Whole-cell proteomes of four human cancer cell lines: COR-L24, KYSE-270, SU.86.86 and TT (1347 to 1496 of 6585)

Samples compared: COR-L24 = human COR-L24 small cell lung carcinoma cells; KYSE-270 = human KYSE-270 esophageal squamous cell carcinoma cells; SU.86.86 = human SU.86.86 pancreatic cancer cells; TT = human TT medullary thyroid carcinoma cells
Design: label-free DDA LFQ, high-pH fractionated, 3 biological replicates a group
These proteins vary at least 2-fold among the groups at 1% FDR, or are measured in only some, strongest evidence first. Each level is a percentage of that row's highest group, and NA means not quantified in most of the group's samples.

{"symbol": "FCF1", "description": "rRNA-processing protein FCF1 homolog", "COR-L24": 7, "KYSE-270": 100, "SU.86.86": 67, "TT": 3}
{"symbol": "PDE6D", "description": "Retinal rod rhodopsin-sensitive cGMP 3',5'-cyclic phosphodiesterase subunit delta", "COR-L24": 100, "KYSE-270": 12, "SU.86.86": 7, "TT": 22}
{"symbol": "AAMDC", "description": "Mth938 domain-containing protein", "COR-L24": 63, "KYSE-270": 11, "SU.86.86": "NA", "TT": 100}
{"symbol": "GSDMD", "description": "Gasdermin-D", "COR-L24": 8, "KYSE-270": 39, "SU.86.86": 15, "TT": 100}
{"symbol": "EMG1", "description": "Ribosomal RNA small subunit methyltransferase NEP1", "COR-L24": 15, "KYSE-270": 100, "SU.86.86": 82, "TT": 26}
{"symbol": "MTMR6", "description": "Phosphatidylinositol-3,5-bisphosphate 3-phosphatase MTMR6", "COR-L24": 64, "KYSE-270": 37, "SU.86.86": 8, "TT": 100}
{"symbol": "CLIP2", "description": "CAP-Gly domain-containing linker protein 2", "COR-L24": 100, "KYSE-270": 8, "SU.86.86": 37, "TT": 98}
{"symbol": "TTL", "description": "Tubulin--tyrosine ligase", "COR-L24": 100, "KYSE-270": "NA", "SU.86.86": 15, "TT": 5}
{"symbol": "TFAP2D", "description": "Transcription factor AP-2-delta", "COR-L24": 11, "KYSE-270": 43, "SU.86.86": 100, "TT": 14}
{"symbol": "PIN1", "description": "Peptidyl-prolyl cis-trans isomerase NIMA-interacting 1", "COR-L24": 86, "KYSE-270": 28, "SU.86.86": 12, "TT": 100}
{"symbol": "FAM107B", "description": "Protein FAM107B", "COR-L24": 100, "KYSE-270": 33, "SU.86.86": 52, "TT": 6}
{"symbol": "LRRN2", "description": "Leucine-rich repeat neuronal protein 2", "COR-L24": 100, "KYSE-270": "NA", "SU.86.86": "NA", "TT": 5}
{"symbol": "PLLP", "description": "Plasmolipin", "COR-L24": "NA", "KYSE-270": 100, "SU.86.86": 4, "TT": 9}
{"symbol": "RBMS1", "description": "RNA-binding motif, single-stranded-interacting protein 1", "COR-L24": "NA", "KYSE-270": 19, "SU.86.86": 100, "TT": 11}
{"symbol": "TMEM97", "description": "Sigma intracellular receptor 2", "COR-L24": 100, "KYSE-270": 24, "SU.86.86": 16, "TT": 13}
{"symbol": "CRYL1", "description": "Lambda-crystallin homolog", "COR-L24": 51, "KYSE-270": 4, "SU.86.86": "NA", "TT": 100}
{"symbol": "ANKRD13A", "description": "Ankyrin repeat domain-containing protein 13A", "COR-L24": 100, "KYSE-270": 11, "SU.86.86": 5, "TT": "NA"}
{"symbol": "RRP15", "description": "RRP15-like protein", "COR-L24": 12, "KYSE-270": 100, "SU.86.86": 45, "TT": 19}
{"symbol": "SIPA1", "description": "Signal-induced proliferation-associated protein 1", "COR-L24": 100, "KYSE-270": 10, "SU.86.86": 26, "TT": 1}
{"symbol": "PTGR3", "description": "Prostaglandin reductase 3", "COR-L24": 34, "KYSE-270": 35, "SU.86.86": 14, "TT": 100}
{"symbol": "PLCG1", "description": "1-phosphatidylinositol 4,5-bisphosphate phosphodiesterase gamma-1", "COR-L24": 100, "KYSE-270": 22, "SU.86.86": 12, "TT": 23}
{"symbol": "GLB1L2", "description": "Beta-galactosidase-1-like protein 2", "COR-L24": 100, "KYSE-270": 29, "SU.86.86": 27, "TT": 10}
{"symbol": "KIF21A", "description": "Kinesin-like protein KIF21A", "COR-L24": 100, "KYSE-270": 15, "SU.86.86": 33, "TT": 41}
{"symbol": "NAPA", "description": "Alpha-soluble NSF attachment protein", "COR-L24": 100, "KYSE-270": 21, "SU.86.86": 25, "TT": 84}
{"symbol": "ITFG2", "description": "KICSTOR complex protein ITFG2", "COR-L24": 100, "KYSE-270": 4, "SU.86.86": 10, "TT": 55}
{"symbol": "KDM5C", "description": "Lysine-specific demethylase 5C", "COR-L24": 31, "KYSE-270": 100, "SU.86.86": 47, "TT": 13}
{"symbol": "WASL", "description": "Actin nucleation-promoting factor WASL", "COR-L24": 100, "KYSE-270": 11, "SU.86.86": 19, "TT": 76}
{"symbol": "NCOR2", "description": "Nuclear receptor corepressor 2", "COR-L24": 23, "KYSE-270": 32, "SU.86.86": 100, "TT": 17}
{"symbol": "GM2A", "description": "Ganglioside GM2 activator", "COR-L24": 9, "KYSE-270": 42, "SU.86.86": 27, "TT": 100}
{"symbol": "USP10", "description": "Ubiquitin carboxyl-terminal hydrolase 10", "COR-L24": 17, "KYSE-270": 44, "SU.86.86": 100, "TT": 43}
{"symbol": "SUFU", "description": "Suppressor of fused homolog", "COR-L24": 100, "KYSE-270": 53, "SU.86.86": 3, "TT": "NA"}
{"symbol": "PPFIBP2", "description": "Liprin-beta-2", "COR-L24": "NA", "KYSE-270": "NA", "SU.86.86": 5, "TT": 100}
{"symbol": "PFKFB2", "description": "6-phosphofructo-2-kinase/fructose-2,6-bisphosphatase 2", "COR-L24": 100, "KYSE-270": 24, "SU.86.86": 14, "TT": 29}
{"symbol": "CCNDBP1", "description": "Cyclin-D1-binding protein 1", "COR-L24": 29, "KYSE-270": 6, "SU.86.86": 53, "TT": 100}
{"symbol": "NAT14", "description": "Probable N-acetyltransferase 14", "COR-L24": 100, "KYSE-270": 11, "SU.86.86": 19, "TT": 97}
{"symbol": "CAMK2D", "description": "Calcium/calmodulin-dependent protein kinase type II subunit delta", "COR-L24": 27, "KYSE-270": 13, "SU.86.86": 21, "TT": 100}
{"symbol": "NOTCH1", "description": "Neurogenic locus notch homolog protein 1", "COR-L24": 3, "KYSE-270": 100, "SU.86.86": 10, "TT": "NA"}
{"symbol": "ATP5IF1", "description": "ATPase inhibitor, mitochondrial", "COR-L24": 7, "KYSE-270": 35, "SU.86.86": 43, "TT": 100}
{"symbol": "CD63", "description": "CD63 antigen", "COR-L24": 58, "KYSE-270": 11, "SU.86.86": 100, "TT": 58}
{"symbol": "TFB2M", "description": "Dimethyladenosine transferase 2, mitochondrial", "COR-L24": 15, "KYSE-270": 100, "SU.86.86": 64, "TT": 66}
{"symbol": "RER1", "description": "Protein RER1", "COR-L24": 17, "KYSE-270": 70, "SU.86.86": 100, "TT": 54}
{"symbol": "MRPS12", "description": "Small ribosomal subunit protein uS12m", "COR-L24": 12, "KYSE-270": 57, "SU.86.86": 100, "TT": 38}
{"symbol": "TGFBR1", "description": "TGF-beta receptor type-1", "COR-L24": 100, "KYSE-270": 28, "SU.86.86": 16, "TT": 8}
{"symbol": "GRTP1", "description": "Growth hormone-regulated TBC protein 1", "COR-L24": "NA", "KYSE-270": 100, "SU.86.86": 7, "TT": "NA"}
{"symbol": "TGFB1", "description": "Transforming growth factor beta-1 proprotein", "COR-L24": 6, "KYSE-270": 10, "SU.86.86": 10, "TT": 100}
{"symbol": "MYDGF", "description": "Myeloid-derived growth factor", "COR-L24": 15, "KYSE-270": 21, "SU.86.86": 27, "TT": 100}
{"symbol": "ALDH9A1", "description": "4-trimethylaminobutyraldehyde dehydrogenase", "COR-L24": 51, "KYSE-270": 33, "SU.86.86": 17, "TT": 100}
{"symbol": "LIN28B", "description": "Protein lin-28 homolog B", "COR-L24": "NA", "KYSE-270": "NA", "SU.86.86": 6, "TT": 100}
{"symbol": "SARS1", "description": "Serine--tRNA ligase, cytoplasmic", "COR-L24": 100, "KYSE-270": 30, "SU.86.86": 17, "TT": 15}
{"symbol": "FAM136A", "description": "Protein FAM136A", "COR-L24": 7, "KYSE-270": 100, "SU.86.86": 94, "TT": 22}
{"symbol": "PSMB10", "description": "Proteasome subunit beta type-10", "COR-L24": 10, "KYSE-270": 19, "SU.86.86": 70, "TT": 100}
{"symbol": "P4HA1", "description": "Prolyl 4-hydroxylase subunit alpha-1", "COR-L24": 56, "KYSE-270": 100, "SU.86.86": 19, "TT": 26}
{"symbol": "SYNM", "description": "Synemin", "COR-L24": 100, "KYSE-270": 4, "SU.86.86": "NA", "TT": "NA"}
{"symbol": "WDR74", "description": "WD repeat-containing protein 74", "COR-L24": 29, "KYSE-270": 100, "SU.86.86": 88, "TT": 17}
{"symbol": "LRRC59", "description": "Leucine-rich repeat-containing protein 59", "COR-L24": 48, "KYSE-270": 84, "SU.86.86": 100, "TT": 15}
{"symbol": "SLC39A14", "description": "Metal cation symporter ZIP14", "COR-L24": 80, "KYSE-270": 100, "SU.86.86": 28, "TT": 12}
{"symbol": "MAP7", "description": "Ensconsin", "COR-L24": 16, "KYSE-270": 80, "SU.86.86": 100, "TT": 50}
{"symbol": "TIMM50", "description": "Mitochondrial import inner membrane translocase subunit TIM50", "COR-L24": 13, "KYSE-270": 21, "SU.86.86": 100, "TT": 37}
{"symbol": "ALCAM", "description": "CD166 antigen", "COR-L24": 19, "KYSE-270": 85, "SU.86.86": 82, "TT": 100}
{"symbol": "ARL6IP5", "description": "PRA1 family protein 3", "COR-L24": 34, "KYSE-270": 13, "SU.86.86": 77, "TT": 100}
{"symbol": "RNF123", "description": "E3 ubiquitin-protein ligase RNF123", "COR-L24": 100, "KYSE-270": 3, "SU.86.86": "NA", "TT": 11}
{"symbol": "MTDH", "description": "Protein LYRIC", "COR-L24": 19, "KYSE-270": 49, "SU.86.86": 100, "TT": 79}
{"symbol": "CBR1", "description": "Carbonyl reductase [NADPH] 1", "COR-L24": 24, "KYSE-270": 16, "SU.86.86": 18, "TT": 100}
{"symbol": "RIOK3", "description": "Serine/threonine-protein kinase RIO3", "COR-L24": 100, "KYSE-270": 14, "SU.86.86": 8, "TT": 4}
{"symbol": "CCDC59", "description": "Thyroid transcription factor 1-associated protein 26", "COR-L24": 20, "KYSE-270": 89, "SU.86.86": 100, "TT": 14}
{"symbol": "TSR1", "description": "Pre-rRNA-processing protein TSR1 homolog", "COR-L24": 36, "KYSE-270": 100, "SU.86.86": 98, "TT": 15}
{"symbol": "KCMF1", "description": "E3 ubiquitin-protein ligase KCMF1", "COR-L24": 76, "KYSE-270": 7, "SU.86.86": 41, "TT": 100}
{"symbol": "GNL3", "description": "Guanine nucleotide-binding protein-like 3", "COR-L24": 16, "KYSE-270": 100, "SU.86.86": 71, "TT": 41}
{"symbol": "PRPS2", "description": "Ribose-phosphate pyrophosphokinase 2", "COR-L24": 100, "KYSE-270": 42, "SU.86.86": 10, "TT": "NA"}
{"symbol": "ZNF644", "description": "Zinc finger protein 644", "COR-L24": 9, "KYSE-270": 100, "SU.86.86": 24, "TT": 2}
{"symbol": "APPL1", "description": "DCC-interacting protein 13-alpha", "COR-L24": 77, "KYSE-270": 24, "SU.86.86": 11, "TT": 100}
{"symbol": "B4GALT5", "description": "Beta-1,4-galactosyltransferase 5", "COR-L24": 100, "KYSE-270": 40, "SU.86.86": 71, "TT": 11}
{"symbol": "SYNRG", "description": "Synergin gamma", "COR-L24": 49, "KYSE-270": 12, "SU.86.86": 22, "TT": 100}
{"symbol": "LGALS3BP", "description": "Galectin-3-binding protein", "COR-L24": 20, "KYSE-270": 35, "SU.86.86": 100, "TT": 97}
{"symbol": "CRABP2", "description": "Cellular retinoic acid-binding protein 2", "COR-L24": 11, "KYSE-270": 33, "SU.86.86": 19, "TT": 100}
{"symbol": "TM7SF3", "description": "Transmembrane 7 superfamily member 3", "COR-L24": 40, "KYSE-270": 4, "SU.86.86": 43, "TT": 100}
{"symbol": "MYO5A", "description": "Unconventional myosin-Va", "COR-L24": 100, "KYSE-270": 14, "SU.86.86": 28, "TT": 47}
{"symbol": "APOE", "description": "Apolipoprotein E", "COR-L24": 20, "KYSE-270": 21, "SU.86.86": 19, "TT": 100}
{"symbol": "KRI1", "description": "Protein KRI1 homolog", "COR-L24": 12, "KYSE-270": 100, "SU.86.86": 28, "TT": 38}
{"symbol": "DECR1", "description": "2,4-dienoyl-CoA reductase [(3E)-enoyl-CoA-producing], mitochondrial", "COR-L24": "NA", "KYSE-270": 42, "SU.86.86": 17, "TT": 100}
{"symbol": "SPRYD4", "description": "SPRY domain-containing protein 4", "COR-L24": 17, "KYSE-270": 74, "SU.86.86": 25, "TT": 100}
{"symbol": "DPP3", "description": "Dipeptidyl peptidase 3", "COR-L24": 78, "KYSE-270": 20, "SU.86.86": 23, "TT": 100}
{"symbol": "RRP9", "description": "U3 small nucleolar RNA-interacting protein 2", "COR-L24": 19, "KYSE-270": 84, "SU.86.86": 100, "TT": 30}
{"symbol": "C1orf198", "description": "Uncharacterized protein C1orf198", "COR-L24": 100, "KYSE-270": 13, "SU.86.86": 17, "TT": 11}
{"symbol": "SLC1A5", "description": "Neutral amino acid transporter B(0)", "COR-L24": 100, "KYSE-270": 13, "SU.86.86": 17, "TT": 13}
{"symbol": "ACO1", "description": "Cytoplasmic aconitate hydratase", "COR-L24": 37, "KYSE-270": 18, "SU.86.86": 17, "TT": 100}
{"symbol": "AHCYL2", "description": "Adenosylhomocysteinase 3", "COR-L24": 4, "KYSE-270": 10, "SU.86.86": 17, "TT": 100}
{"symbol": "EYA3", "description": "Protein phosphatase EYA3", "COR-L24": 9, "KYSE-270": 100, "SU.86.86": 41, "TT": 22}
{"symbol": "PRAF2", "description": "PRA1 family protein 2", "COR-L24": 38, "KYSE-270": 34, "SU.86.86": 13, "TT": 100}
{"symbol": "EPS8L2", "description": "Epidermal growth factor receptor kinase substrate 8-like protein 2", "COR-L24": 84, "KYSE-270": 16, "SU.86.86": 100, "TT": 51}
{"symbol": "GNPNAT1", "description": "Glucosamine 6-phosphate N-acetyltransferase", "COR-L24": 20, "KYSE-270": 100, "SU.86.86": 79, "TT": 11}
{"symbol": "NTPCR", "description": "Cancer-related nucleoside-triphosphatase", "COR-L24": 36, "KYSE-270": 12, "SU.86.86": 11, "TT": 100}
{"symbol": "STS", "description": "Steryl-sulfatase", "COR-L24": 3, "KYSE-270": "NA", "SU.86.86": 100, "TT": 9}
{"symbol": "PPP1R7", "description": "Protein phosphatase 1 regulatory subunit 7", "COR-L24": 72, "KYSE-270": 15, "SU.86.86": 32, "TT": 100}
{"symbol": "PRUNE1", "description": "Exopolyphosphatase PRUNE1", "COR-L24": 73, "KYSE-270": 12, "SU.86.86": "NA", "TT": 100}
{"symbol": "MLLT11", "description": "Protein AF1q", "COR-L24": 55, "KYSE-270": 4, "SU.86.86": 2, "TT": 100}
{"symbol": "SRFBP1", "description": "Serum response factor-binding protein 1", "COR-L24": 12, "KYSE-270": 100, "SU.86.86": 89, "TT": 31}
{"symbol": "NADK2", "description": "NAD kinase 2, mitochondrial", "COR-L24": 25, "KYSE-270": 100, "SU.86.86": 51, "TT": 19}
{"symbol": "MAN2A2", "description": "Alpha-mannosidase 2x", "COR-L24": 100, "KYSE-270": 14, "SU.86.86": 27, "TT": 55}
{"symbol": "DNAJC16", "description": "DnaJ homolog subfamily C member 16", "COR-L24": 12, "KYSE-270": 100, "SU.86.86": 65, "TT": 6}
{"symbol": "FRMD3", "description": "FERM domain-containing protein 3", "COR-L24": 100, "KYSE-270": "NA", "SU.86.86": 6, "TT": "NA"}
{"symbol": "TJP3", "description": "Tight junction protein ZO-3", "COR-L24": 7, "KYSE-270": "NA", "SU.86.86": 100, "TT": 21}
{"symbol": "FSAF1", "description": "40S small subunit processome assembly factor 1", "COR-L24": 18, "KYSE-270": 100, "SU.86.86": 42, "TT": 9}
{"symbol": "CYP4X1", "description": "Cytochrome P450 4X1", "COR-L24": "NA", "KYSE-270": 1, "SU.86.86": 3, "TT": 100}
{"symbol": "SP100", "description": "Nuclear autoantigen Sp-100", "COR-L24": 14, "KYSE-270": 29, "SU.86.86": 100, "TT": 29}
{"symbol": "PLEKHG3", "description": "Pleckstrin homology domain-containing family G member 3", "COR-L24": 9, "KYSE-270": 87, "SU.86.86": 100, "TT": 5}
{"symbol": "BACH1", "description": "Transcription regulator protein BACH1", "COR-L24": 12, "KYSE-270": 100, "SU.86.86": 25, "TT": 4}
{"symbol": "KDM2B", "description": "Lysine-specific demethylase 2B", "COR-L24": 35, "KYSE-270": 100, "SU.86.86": 43, "TT": 8}
{"symbol": "MTRR", "description": "Methionine synthase reductase", "COR-L24": "NA", "KYSE-270": 100, "SU.86.86": 24, "TT": 5}
{"symbol": "PLGRKT", "description": "Plasminogen receptor (KT)", "COR-L24": 10, "KYSE-270": 30, "SU.86.86": 100, "TT": 23}
{"symbol": "SMCR8", "description": "Guanine nucleotide exchange protein SMCR8", "COR-L24": 100, "KYSE-270": "NA", "SU.86.86": 6, "TT": 5}
{"symbol": "FTSJ3", "description": "pre-rRNA 2'-O-ribose RNA methyltransferase FTSJ3", "COR-L24": 19, "KYSE-270": 100, "SU.86.86": 71, "TT": 33}
{"symbol": "PDCD11", "description": "Protein RRP5 homolog", "COR-L24": 19, "KYSE-270": 100, "SU.86.86": 55, "TT": 22}
{"symbol": "MAT2B", "description": "Methionine adenosyltransferase 2 subunit beta", "COR-L24": 16, "KYSE-270": 100, "SU.86.86": 44, "TT": 33}
{"symbol": "MAP3K20", "description": "Mitogen-activated protein kinase kinase kinase 20", "COR-L24": 100, "KYSE-270": 12, "SU.86.86": 86, "TT": "NA"}
{"symbol": "ADGRG6", "description": "Adhesion G-protein coupled receptor G6", "COR-L24": "NA", "KYSE-270": 5, "SU.86.86": 100, "TT": "NA"}
{"symbol": "CDK4", "description": "Cyclin-dependent kinase 4", "COR-L24": 100, "KYSE-270": 26, "SU.86.86": 14, "TT": 17}
{"symbol": "PRDX4", "description": "Peroxiredoxin-4", "COR-L24": 18, "KYSE-270": 48, "SU.86.86": 41, "TT": 100}
{"symbol": "SLC23A2", "description": "Solute carrier family 23 member 2", "COR-L24": 100, "KYSE-270": 6, "SU.86.86": 4, "TT": 2}
{"symbol": "MRS2", "description": "Magnesium transporter MRS2 homolog, mitochondrial", "COR-L24": "NA", "KYSE-270": 100, "SU.86.86": 7, "TT": 36}
{"symbol": "DAGLA", "description": "Diacylglycerol lipase-alpha", "COR-L24": 100, "KYSE-270": "NA", "SU.86.86": 4, "TT": 83}
{"symbol": "OBSL1", "description": "Obscurin-like protein 1", "COR-L24": 17, "KYSE-270": 58, "SU.86.86": 15, "TT": 100}
{"symbol": "FDPS", "description": "Farnesyl pyrophosphate synthase", "COR-L24": 100, "KYSE-270": 20, "SU.86.86": 15, "TT": 31}
{"symbol": "NOL11", "description": "Nucleolar protein 11", "COR-L24": 18, "KYSE-270": 99, "SU.86.86": 100, "TT": 25}
{"symbol": "ARHGAP29", "description": "Rho GTPase-activating protein 29", "COR-L24": "NA", "KYSE-270": 100, "SU.86.86": 51, "TT": 6}
{"symbol": "BCL11B", "description": "B-cell lymphoma/leukemia 11B", "COR-L24": 100, "KYSE-270": 6, "SU.86.86": "NA", "TT": 18}
{"symbol": "ALDH1L2", "description": "Mitochondrial 10-formyltetrahydrofolate dehydrogenase", "COR-L24": 100, "KYSE-270": 16, "SU.86.86": 28, "TT": "NA"}
{"symbol": "LAMA1", "description": "Laminin subunit alpha-1", "COR-L24": "NA", "KYSE-270": 100, "SU.86.86": "NA", "TT": 3}
{"symbol": "SMIM20", "description": "Small integral membrane protein 20", "COR-L24": 12, "KYSE-270": 31, "SU.86.86": 51, "TT": 100}
{"symbol": "KNTC1", "description": "Kinetochore-associated protein 1", "COR-L24": 100, "KYSE-270": 42, "SU.86.86": 18, "TT": 19}
{"symbol": "RNF167", "description": "E3 ubiquitin-protein ligase RNF167", "COR-L24": 100, "KYSE-270": 6, "SU.86.86": 36, "TT": 49}
{"symbol": "C1QL1", "description": "C1q-related factor", "COR-L24": 100, "KYSE-270": "NA", "SU.86.86": "NA", "TT": 5}
{"symbol": "DLL3", "description": "Delta-like protein 3", "COR-L24": 100, "KYSE-270": 4, "SU.86.86": "NA", "TT": 97}
{"symbol": "USP28", "description": "Ubiquitin carboxyl-terminal hydrolase 28", "COR-L24": 15, "KYSE-270": 100, "SU.86.86": 34, "TT": 21}
{"symbol": "CRELD2", "description": "Protein disulfide isomerase CRELD2", "COR-L24": 38, "KYSE-270": 17, "SU.86.86": 93, "TT": 100}
{"symbol": "SIL1", "description": "Nucleotide exchange factor SIL1", "COR-L24": 15, "KYSE-270": 56, "SU.86.86": 76, "TT": 100}
{"symbol": "CHKA", "description": "Choline kinase alpha", "COR-L24": 100, "KYSE-270": 27, "SU.86.86": 7, "TT": 31}
{"symbol": "MAN2C1", "description": "Alpha-mannosidase 2C1", "COR-L24": 77, "KYSE-270": 13, "SU.86.86": 17, "TT": 100}
{"symbol": "CCM2", "description": "Cerebral cavernous malformations 2 protein", "COR-L24": 100, "KYSE-270": 10, "SU.86.86": 47, "TT": 61}
{"symbol": "SSBP4", "description": "Single-stranded DNA-binding protein 4", "COR-L24": 100, "KYSE-270": 60, "SU.86.86": 10, "TT": 84}
{"symbol": "DDX10", "description": "Probable ATP-dependent RNA helicase DDX10", "COR-L24": 18, "KYSE-270": 63, "SU.86.86": 100, "TT": 28}
{"symbol": "LIMA1", "description": "LIM domain and actin-binding protein 1", "COR-L24": 17, "KYSE-270": 100, "SU.86.86": 61, "TT": 38}
{"symbol": "VRK1", "description": "Serine/threonine-protein kinase VRK1", "COR-L24": 27, "KYSE-270": 100, "SU.86.86": 61, "TT": 15}
{"symbol": "MRM2", "description": "rRNA methyltransferase 2, mitochondrial", "COR-L24": 13, "KYSE-270": 100, "SU.86.86": 39, "TT": 52}
{"symbol": "TBL1XR1", "description": "F-box-like/WD repeat-containing protein TBL1XR1", "COR-L24": 19, "KYSE-270": 100, "SU.86.86": 51, "TT": 24}
{"symbol": "PIP4P1", "description": "Type 1 phosphatidylinositol 4,5-bisphosphate 4-phosphatase", "COR-L24": 100, "KYSE-270": 8, "SU.86.86": 39, "TT": 38}
{"symbol": "NAGK", "description": "N-acetyl-D-glucosamine kinase", "COR-L24": 100, "KYSE-270": 13, "SU.86.86": 36, "TT": 51}
{"symbol": "SELENOM", "description": "Selenoprotein M", "COR-L24": 100, "KYSE-270": 9, "SU.86.86": 3, "TT": 28}
{"symbol": "COMT", "description": "Catechol O-methyltransferase", "COR-L24": 45, "KYSE-270": 12, "SU.86.86": 100, "TT": 16}
{"symbol": "KIAA1671", "description": "Uncharacterized protein KIAA1671", "COR-L24": 27, "KYSE-270": 48, "SU.86.86": 100, "TT": 4}